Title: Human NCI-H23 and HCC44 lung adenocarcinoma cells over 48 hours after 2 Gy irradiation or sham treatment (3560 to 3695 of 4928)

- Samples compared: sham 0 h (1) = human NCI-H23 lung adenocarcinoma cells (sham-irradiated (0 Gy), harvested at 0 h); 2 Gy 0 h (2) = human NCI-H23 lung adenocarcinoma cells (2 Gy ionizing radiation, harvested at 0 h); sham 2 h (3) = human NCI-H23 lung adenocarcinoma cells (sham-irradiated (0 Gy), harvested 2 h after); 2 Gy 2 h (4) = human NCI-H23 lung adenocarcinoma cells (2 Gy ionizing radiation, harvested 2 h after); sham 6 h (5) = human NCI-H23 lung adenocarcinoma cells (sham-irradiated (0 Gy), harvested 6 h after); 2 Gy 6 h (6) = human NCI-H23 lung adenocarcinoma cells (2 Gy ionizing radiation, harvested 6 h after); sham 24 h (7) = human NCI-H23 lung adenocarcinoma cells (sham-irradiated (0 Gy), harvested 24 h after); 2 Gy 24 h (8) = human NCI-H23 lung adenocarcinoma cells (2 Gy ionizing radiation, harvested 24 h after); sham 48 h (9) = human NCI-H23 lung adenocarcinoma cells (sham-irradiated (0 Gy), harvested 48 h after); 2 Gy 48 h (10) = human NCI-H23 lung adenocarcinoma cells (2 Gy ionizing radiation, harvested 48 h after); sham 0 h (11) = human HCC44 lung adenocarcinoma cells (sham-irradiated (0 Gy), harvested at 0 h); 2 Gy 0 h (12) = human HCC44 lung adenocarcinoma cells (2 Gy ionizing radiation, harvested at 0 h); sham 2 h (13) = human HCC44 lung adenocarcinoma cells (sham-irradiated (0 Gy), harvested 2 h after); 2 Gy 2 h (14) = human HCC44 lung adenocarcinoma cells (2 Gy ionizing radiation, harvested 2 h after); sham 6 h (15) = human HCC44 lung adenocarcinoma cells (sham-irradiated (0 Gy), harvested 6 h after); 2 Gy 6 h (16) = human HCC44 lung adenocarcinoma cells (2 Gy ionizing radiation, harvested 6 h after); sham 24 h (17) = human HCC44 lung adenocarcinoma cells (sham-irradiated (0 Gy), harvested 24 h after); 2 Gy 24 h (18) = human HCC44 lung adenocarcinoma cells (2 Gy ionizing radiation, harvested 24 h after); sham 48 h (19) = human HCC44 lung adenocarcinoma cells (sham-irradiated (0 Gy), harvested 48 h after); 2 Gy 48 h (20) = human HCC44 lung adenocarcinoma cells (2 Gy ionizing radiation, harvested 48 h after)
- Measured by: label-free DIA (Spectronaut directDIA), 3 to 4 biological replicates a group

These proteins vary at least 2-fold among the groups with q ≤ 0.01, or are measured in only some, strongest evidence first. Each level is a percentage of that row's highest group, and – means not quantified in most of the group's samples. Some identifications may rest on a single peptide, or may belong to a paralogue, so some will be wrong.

gene name,name,sham 0 h (1),2 Gy 0 h (2),sham 2 h (3),2 Gy 2 h (4),sham 6 h (5),2 Gy 6 h (6),sham 24 h (7),2 Gy 24 h (8),sham 48 h (9),2 Gy 48 h (10),sham 0 h (11),2 Gy 0 h (12),sham 2 h (13),2 Gy 2 h (14),sham 6 h (15),2 Gy 6 h (16),sham 24 h (17),2 Gy 24 h (18),sham 48 h (19),2 Gy 48 h (20)
UNG,Uracil-DNA glycosylase,85,83,74,82,100,85,69,53,51,49,65,63,63,64,69,74,75,72,78,91
MRPL34,Large ribosomal subunit protein bL34m,48,55,48,40,49,44,45,37,35,37,59,65,55,61,60,59,59,72,100,71
BLM,RecQ-like DNA helicase BLM,100,73,87,75,83,77,97,93,95,67,47,43,45,47,46,51,47,61,48,50
CALM1/CALM2/CALM3,Calmodulin-1,55,61,100,38,58,82,73,80,78,90,31,31,34,53,41,34,47,39,52,41
ZDHHC5,Palmitoyltransferase ZDHHC5,66,78,50,63,73,61,52,54,57,40,89,100,76,86,81,87,72,85,78,87
MORC2,ATPase MORC2,66,60,54,62,56,49,54,56,54,49,100,93,90,80,88,91,62,82,60,68
GK5,Glycerol kinase 5,84,77,54,62,81,76,82,85,98,100,47,69,61,50,46,46,38,36,37,49
CASP6,Caspase-6,65,50,89,86,65,65,78,98,91,100,25,36,46,33,36,33,57,26,49,36
PARP4,Protein mono-ADP-ribosyltransferase PARP4,42,45,54,63,50,51,55,61,63,65,75,88,100,74,81,81,93,71,58,57
PSMC5,26S proteasome regulatory subunit 8,59,61,80,81,68,85,84,99,100,98,45,41,61,56,53,53,66,41,49,37
RRN3,RNA polymerase I-specific transcription initiation factor RRN3,87,82,93,100,89,100,91,97,64,82,62,60,82,78,87,90,64,51,42,46
SMPD1,Sphingomyelin phosphodiesterase,61,70,–,49,60,–,–,34,–,36,100,79,72,50,64,73,–,65,36,–
PANK2,"Pantothenate kinase 2, mitochondrial",70,55,73,82,62,66,73,83,73,100,51,23,68,42,42,51,59,44,46,54
FAM171A1,Protein FAM171A1,84,98,72,55,100,65,71,66,70,70,45,–,46,43,42,31,42,54,69,49
CPN1,Carboxypeptidase N catalytic chain,–,27,58,31,38,37,–,–,36,–,67,76,81,41,100,94,51,60,16,44
MTFR1L,Mitochondrial fission regulator 1-like,84,100,65,66,72,71,78,82,92,78,46,45,41,50,36,39,47,49,65,59
CHLSN,Protein cholesin,68,56,96,80,71,94,100,97,92,86,42,41,56,52,47,54,55,52,61,64
RABEP2,Rab GTPase-binding effector protein 2,64,64,87,80,65,88,93,100,89,99,39,38,56,49,49,51,71,50,56,62
ARMH3,Armadillo-like helical domain-containing protein 3,46,44,50,56,47,56,51,50,56,58,77,70,100,85,73,93,91,82,86,91
HMGCS1,"Hydroxymethylglutaryl-CoA synthase, cytoplasmic",65,62,100,93,75,96,87,99,55,85,40,38,40,43,51,39,55,33,45,38
GUSB,Beta-glucuronidase,50,62,45,46,50,50,53,46,54,51,86,76,70,69,79,78,88,83,100,98
CLSTN1,Calsyntenin-1,46,39,43,48,46,53,44,44,43,47,62,55,54,57,64,71,58,69,100,76
CD320,CD320 antigen,55,64,59,47,52,46,46,43,35,37,67,69,59,67,72,66,67,65,100,74
BIRC5,Baculoviral IAP repeat-containing protein 5,100,44,44,28,39,38,34,18,17,15,33,40,24,35,31,34,27,45,25,17
PHKA1,"Phosphorylase b kinase regulatory subunit alpha, skeletal muscle isoform",69,55,79,92,74,82,83,100,93,92,43,34,54,35,53,51,74,46,61,41
N4BP1,NEDD4-binding protein 1,43,55,44,50,50,70,57,100,78,78,35,20,48,58,49,48,95,67,81,76
FYN,Tyrosine-protein kinase Fyn,15,27,30,23,21,15,–,35,27,–,52,53,39,69,67,61,80,98,73,100
ARHGEF2,Rho guanine nucleotide exchange factor 2,74,71,84,91,84,86,89,94,100,98,69,71,89,66,66,71,54,52,48,61
PAK1,Serine/threonine-protein kinase PAK 1,54,62,74,72,61,73,83,79,94,100,54,57,41,43,52,40,48,45,45,34
COQ8B,"Atypical kinase COQ8B, mitochondrial",100,99,74,74,88,80,86,89,99,81,59,45,48,57,48,49,52,64,67,79
SNAP91,Clathrin coat assembly protein AP180,31,33,33,49,48,39,25,18,27,15,100,85,30,49,81,48,62,–,79,65
SLC35B2,Adenosine 3'-phospho 5'-phosphosulfate transporter 1,76,75,51,68,67,59,56,57,49,48,99,100,78,84,84,85,74,82,77,91
RMI1,RecQ-mediated genome instability protein 1,50,50,56,69,57,54,58,58,50,37,86,97,84,81,95,78,80,100,78,86
RTTN,Rotatin,55,63,71,66,63,67,70,88,100,99,40,28,47,40,45,40,52,45,31,40
FSCN1,Fascin,63,64,80,72,67,84,84,91,97,100,47,48,46,41,47,43,69,40,48,38
TDRD3,Tudor domain-containing protein 3,44,36,51,59,51,46,48,49,61,45,70,78,100,83,85,82,72,96,61,81
ABCC5,ATP-binding cassette sub-family C member 5,55,57,45,60,69,53,59,50,53,53,99,92,100,91,79,91,74,85,71,64
TRPS1,Zinc finger transcription factor Trps1,29,36,40,45,28,30,43,34,44,38,100,–,49,49,77,62,59,78,88,97
NDUFB9,NADH dehydrogenase [ubiquinone] 1 beta subcomplex subunit 9,69,69,45,61,58,57,51,52,41,44,88,100,75,80,89,84,80,88,79,86
ERCC4,DNA repair endonuclease XPF,63,65,74,72,74,74,79,85,96,100,53,37,61,68,57,59,62,57,52,61
FAR1,Fatty acyl-CoA reductase 1,76,79,60,78,79,70,81,88,89,100,–,–,–,17,45,–,33,–,–,–
S100A11,Protein S100-A11,68,76,100,73,66,78,92,85,85,87,73,60,57,41,52,48,44,24,34,19
TIMM23,Mitochondrial import inner membrane translocase subunit Tim23,100,100,68,80,97,86,64,63,50,48,97,100,81,88,89,95,80,89,70,76
IRS2,Insulin receptor substrate 2,–,–,–,–,–,–,–,–,19,–,76,–,90,100,65,65,54,35,26,70
UBE2V2,Ubiquitin-conjugating enzyme E2 variant 2,63,88,100,86,72,75,96,88,81,95,38,40,33,41,41,34,64,36,63,48
RALY,RNA-binding protein Raly,100,59,23,33,48,22,35,20,15,14,52,83,30,39,45,27,26,45,26,33
LIX1L,LIX1-like protein,84,85,66,81,89,80,93,88,100,85,63,40,76,73,64,60,71,75,61,73
KHSRP,Far upstream element-binding protein 2,72,58,84,46,56,49,62,42,36,40,87,87,66,76,100,85,78,80,88,71
NFU1,"NFU1 iron-sulfur cluster scaffold homolog, mitochondrial",85,100,80,65,79,70,76,61,59,68,39,41,38,49,41,45,46,47,62,42
PHB2,Prohibitin-2,97,100,79,82,98,87,72,77,73,72,61,63,49,59,49,55,46,51,51,58
DSN1,Kinetochore-associated protein DSN1 homolog,77,82,100,73,88,97,93,83,90,94,38,41,55,63,52,64,62,63,70,62
MBTPS2,Membrane-bound transcription factor site-2 protease,59,67,49,40,56,44,42,46,52,33,100,83,70,90,88,75,76,89,72,86
GDPD3,Lysophospholipase D GDPD3,–,–,–,–,–,–,–,–,–,–,100,89,81,77,62,68,43,54,31,39
ZNF618,Zinc finger protein 618,50,45,39,53,48,55,56,52,30,–,63,61,80,56,66,82,100,84,62,86
TFAP2A,Transcription factor AP-2-alpha,100,49,56,42,45,51,42,41,41,30,–,–,–,–,–,–,–,–,–,–
MRPL47,Large ribosomal subunit protein uL29m,77,80,60,70,75,60,60,60,56,45,89,87,85,79,83,86,83,85,86,100
TMEM143,Transmembrane protein 143,29,29,–,–,–,24,–,34,34,–,45,–,44,64,–,49,53,75,67,100
PNISR,Arginine/serine-rich protein PNISR,72,48,84,75,67,79,80,81,73,100,22,44,62,61,40,54,58,41,50,51
COMMD4,COMM domain-containing protein 4,77,89,86,83,74,86,82,90,78,100,52,50,61,61,58,59,52,49,58,45
PATZ1,"POZ-, AT hook-, and zinc finger-containing protein 1",52,43,49,54,46,49,57,47,49,46,65,68,73,57,84,69,87,87,84,100
ZKSCAN4,Zinc finger protein with KRAB and SCAN domains 4,31,41,32,39,39,38,45,37,47,54,92,62,69,86,93,83,88,100,75,86
ARPC1B,Actin-related protein 2/3 complex subunit 1B,84,89,77,86,88,86,87,84,100,85,58,58,69,57,52,58,53,53,46,54
MCM9,DNA helicase MCM9,32,27,41,53,46,32,43,42,43,76,65,53,99,91,100,94,81,82,57,65
RRAGA,Ras-related GTP-binding protein A,55,57,61,73,59,74,75,81,100,92,49,53,71,66,56,62,66,62,72,72
SCLY,Selenocysteine lyase,47,46,53,78,48,65,79,89,89,100,29,41,54,52,45,41,98,43,80,56
PPIG,Peptidyl-prolyl cis-trans isomerase G,100,68,85,83,86,73,80,81,69,78,37,44,53,57,51,53,47,62,43,45
ALAD,Delta-aminolevulinic acid dehydratase,57,62,100,74,56,84,81,83,86,92,48,28,40,42,24,26,48,32,52,36
OAS3,2'-5'-oligoadenylate synthase 3,73,80,70,90,76,80,81,84,93,100,63,57,62,58,54,64,44,53,43,53
MGRN1,E3 ubiquitin-protein ligase MGRN1,39,59,51,41,46,46,52,50,52,51,74,74,71,66,71,80,77,87,100,92
H6PD,GDH/6PGL endoplasmic bifunctional protein,53,52,38,47,49,44,52,50,90,70,61,57,60,63,62,66,67,70,95,100
DBI,Acyl-CoA-binding protein,54,65,90,68,63,64,94,87,100,94,41,33,33,36,47,40,60,39,71,48
CHEK1,Serine/threonine-protein kinase Chk1,86,77,82,91,100,89,68,69,49,57,65,74,76,74,63,72,57,54,49,58
ASIC2,Acid-sensing ion channel 2,20,–,–,17,–,18,23,44,29,21,–,–,–,–,–,19,39,41,55,100
TPMT,Thiopurine S-methyltransferase,26,36,53,55,32,41,51,52,41,45,67,52,70,49,60,78,100,52,70,68
DCPS,m7GpppX diphosphatase,60,58,73,76,60,83,82,90,99,100,50,46,45,44,48,48,71,39,59,42
MT-ND5,NADH-ubiquinone oxidoreductase chain 5,74,69,48,66,65,53,57,61,46,56,96,100,88,91,88,93,90,100,92,97
CLN5,Bis(monoacylglycero)phosphate synthase CLN5,52,57,37,39,38,41,49,38,29,36,99,84,86,86,96,93,100,83,87,80
POLR2G,DNA-directed RNA polymerase II subunit RPB7,100,33,46,38,44,43,51,41,27,31,31,33,18,28,27,22,23,29,24,17
RAB11A,Ras-related protein Rab-11A,76,100,82,78,56,84,71,63,44,63,40,26,31,42,25,28,37,40,44,59
UROD,Uroporphyrinogen decarboxylase,50,57,81,71,64,85,77,81,90,100,35,31,43,39,41,43,84,39,57,38
NELFE,Negative elongation factor E,68,68,100,75,79,85,90,75,73,73,54,52,66,65,63,63,59,55,57,44
WIPI2,WD repeat domain phosphoinositide-interacting protein 2,87,88,73,85,85,84,79,93,100,100,64,58,47,59,54,49,58,59,49,53
INTS15,Integrator complex subunit 15,100,81,78,83,72,73,57,60,35,37,89,58,83,81,66,77,57,68,36,40
AGFG2,Arf-GAP domain and FG repeat-containing protein 2,50,47,43,56,49,48,59,54,62,54,67,70,75,63,87,69,93,94,97,100
RBBP8,DNA endonuclease RBBP8,36,35,37,48,44,39,37,50,47,43,68,56,67,76,66,84,64,75,100,87
TWNK,Twinkle mtDNA helicase,64,64,49,60,69,54,51,58,43,42,95,93,100,91,88,99,68,85,70,98
MRC2,C-type mannose receptor 2,74,84,62,60,66,66,77,74,100,85,49,44,39,41,48,47,54,54,77,78
DGKA,Diacylglycerol kinase alpha,38,34,59,59,–,61,71,80,100,90,33,31,–,32,29,38,32,–,27,26
GNPDA2,Glucosamine-6-phosphate deaminase 2,55,63,88,69,61,76,86,92,92,100,37,42,43,38,43,40,76,46,63,45
SFPQ,"Splicing factor, proline- and glutamine-rich",100,42,37,40,38,37,51,37,28,23,78,84,47,60,81,55,38,65,38,38
TUBB1,Tubulin beta-1 chain,64,80,83,82,76,84,84,82,100,95,46,42,40,34,41,37,46,35,45,44
CDC37,Hsp90 co-chaperone Cdc37,68,75,97,70,73,97,92,98,96,100,49,42,48,46,50,46,70,50,51,39
PSMB9,Proteasome subunit beta type-9,51,48,85,70,62,89,75,83,79,100,31,31,35,38,40,34,54,32,58,30
ASH2L,Set1/Ash2 histone methyltransferase complex subunit ASH2,100,81,78,64,72,75,79,78,75,75,55,49,45,51,48,41,59,64,50,57
FLOT1,Flotillin-1,50,49,48,52,55,49,49,53,49,54,62,62,57,60,67,64,73,82,99,100
ALDH3A1,"Aldehyde dehydrogenase, dimeric NADP-preferring",–,19,–,–,–,–,–,–,–,–,–,30,62,77,64,65,100,45,88,85
SFT2D2,Vesicle transport protein SFT2B,50,61,49,44,46,45,56,46,38,41,78,93,63,70,84,68,88,80,100,77
RNASEH2C,Ribonuclease H2 subunit C,47,44,56,62,45,57,52,56,51,68,84,86,96,80,99,100,82,59,95,65
CTNNBL1,Beta-catenin-like protein 1,100,74,99,87,86,90,94,96,76,94,61,56,52,54,60,57,55,54,50,45
SKA2,Spindle and kinetochore-associated protein 2,58,70,83,69,72,71,73,100,81,86,42,27,48,43,34,31,72,48,41,52
HLA-H,"Putative HLA class I histocompatibility antigen, alpha chain H",18,33,35,29,38,26,26,38,26,27,48,–,57,44,28,46,70,64,100,64
UGT8,2-hydroxyacylsphingosine 1-beta-galactosyltransferase,77,74,58,70,74,58,61,56,50,57,97,100,86,79,89,83,71,80,73,87
RPS15A,Small ribosomal subunit protein uS8,51,50,59,63,64,56,56,59,57,56,93,99,100,84,87,94,74,77,74,78
DCAKD,Dephospho-CoA kinase domain-containing protein,67,59,49,66,61,50,54,52,65,53,92,93,84,82,78,85,74,84,80,100
MGMT,Methylated-DNA--protein-cysteine methyltransferase,75,88,80,74,83,71,73,69,60,59,41,38,37,49,52,46,62,53,100,78
SINHCAF,SIN3-HDAC complex-associated factor,95,95,100,93,93,85,77,87,73,58,53,31,61,60,49,53,48,57,50,57
MCM4,DNA replication licensing factor MCM4,82,76,93,100,95,99,100,99,95,96,50,50,64,62,64,52,81,63,83,84
PAK4,Serine/threonine-protein kinase PAK 4,76,75,65,80,81,70,84,84,100,94,56,60,55,52,52,53,53,57,49,60
UBR2,E3 ubiquitin-protein ligase UBR2,60,47,68,71,63,82,84,95,100,95,45,36,46,39,46,37,54,38,53,42
BPHL,Serine hydrolase BPHL,92,93,65,75,79,71,72,87,100,86,50,56,63,62,48,52,65,77,77,97
HUS1,Checkpoint protein HUS1,76,51,62,57,46,86,89,100,89,91,–,–,–,59,–,21,–,22,–,–
ECSIT,"Evolutionarily conserved signaling intermediate in Toll pathway, mitochondrial",75,75,53,64,70,59,52,52,48,49,92,100,80,87,86,86,74,80,78,82
CT83,Kita-kyushu lung cancer antigen 1,55,66,30,44,62,47,33,31,24,21,54,56,66,57,69,61,61,72,100,96
AIFM1,"Apoptosis-inducing factor 1, mitochondrial",94,100,78,69,83,76,75,76,84,80,55,58,44,53,53,51,52,56,76,66
RPS2,Small ribosomal subunit protein uS5,48,49,60,61,60,54,51,55,55,54,87,100,98,80,83,96,65,73,62,71
SPIN1,Spindlin-1,65,38,31,41,40,33,29,36,42,32,92,100,91,90,84,91,78,84,56,71
BMPR1A,Bone morphogenetic protein receptor type-1A,34,56,46,48,50,68,45,55,37,26,87,78,69,69,73,100,80,81,68,95
MPLKIP,M-phase-specific PLK1-interacting protein,49,51,54,28,82,21,34,33,33,17,86,84,60,70,100,71,44,77,48,46
TRMT112,Multifunctional methyltransferase subunit TRM112-like protein,67,73,94,72,72,89,95,91,95,100,54,44,56,52,49,48,51,48,42,46
YPEL5,Protein yippee-like 5,46,49,70,78,74,92,76,86,100,91,41,34,44,61,54,49,69,36,51,31
PHKG2,"Phosphorylase b kinase gamma catalytic chain, liver/testis isoform",60,46,62,76,67,72,63,74,91,100,27,20,64,37,44,51,81,37,75,52
ARG2,"Arginase-2, mitochondrial",–,–,–,–,–,–,–,–,23,–,95,82,91,93,85,97,87,80,86,100
POLR2E,"DNA-directed RNA polymerases I, II, and III subunit RPABC1",100,55,74,71,62,73,76,75,61,67,51,52,46,49,51,48,48,43,44,45
MRPL40,Large ribosomal subunit protein mL40,73,80,59,52,68,54,59,47,48,48,79,80,63,78,73,74,71,83,100,94
TPCN1,Two pore channel protein 1,61,75,56,63,56,46,49,48,41,49,98,100,84,77,77,86,74,79,84,91
DNAJC14,DnaJ homolog subfamily C member 14,94,89,70,86,100,73,63,78,81,65,56,43,67,56,54,58,48,57,52,67
IFT74,Intraflagellar transport protein 74 homolog,48,51,61,65,49,55,55,75,75,85,64,71,90,71,82,79,100,77,93,91
RAD51AP1,RAD51-associated protein 1,100,76,82,53,55,67,68,47,43,46,44,47,36,51,41,40,38,40,51,41
C6orf136,Uncharacterized protein C6orf136,66,100,78,66,87,65,76,72,72,67,29,56,58,22,42,49,31,64,19,40
FHIP2A,FHF complex subunit HOOK interacting protein 2A,56,53,70,64,59,68,72,84,100,100,39,42,45,40,38,43,58,47,57,53
GGH,Gamma-glutamyl hydrolase,49,55,47,43,42,46,40,42,47,57,65,79,54,58,71,66,75,70,100,83
TWF2,Twinfilin-2,59,59,68,71,56,77,77,91,100,94,53,43,46,45,46,49,64,51,52,43
MFF,Mitochondrial fission factor,47,50,42,43,41,57,40,42,51,38,76,90,55,69,81,79,82,86,100,93
TFDP1,Transcription factor Dp-1,61,51,50,61,50,53,54,49,45,38,90,84,71,78,100,79,86,84,92,80
BLMH,Bleomycin hydrolase,29,26,40,36,28,36,37,41,43,52,57,54,53,45,53,53,100,56,79,61
ASPM,Abnormal spindle-like microcephaly-associated protein,52,53,60,71,63,78,64,100,51,62,59,55,57,45,57,48,42,53,32,36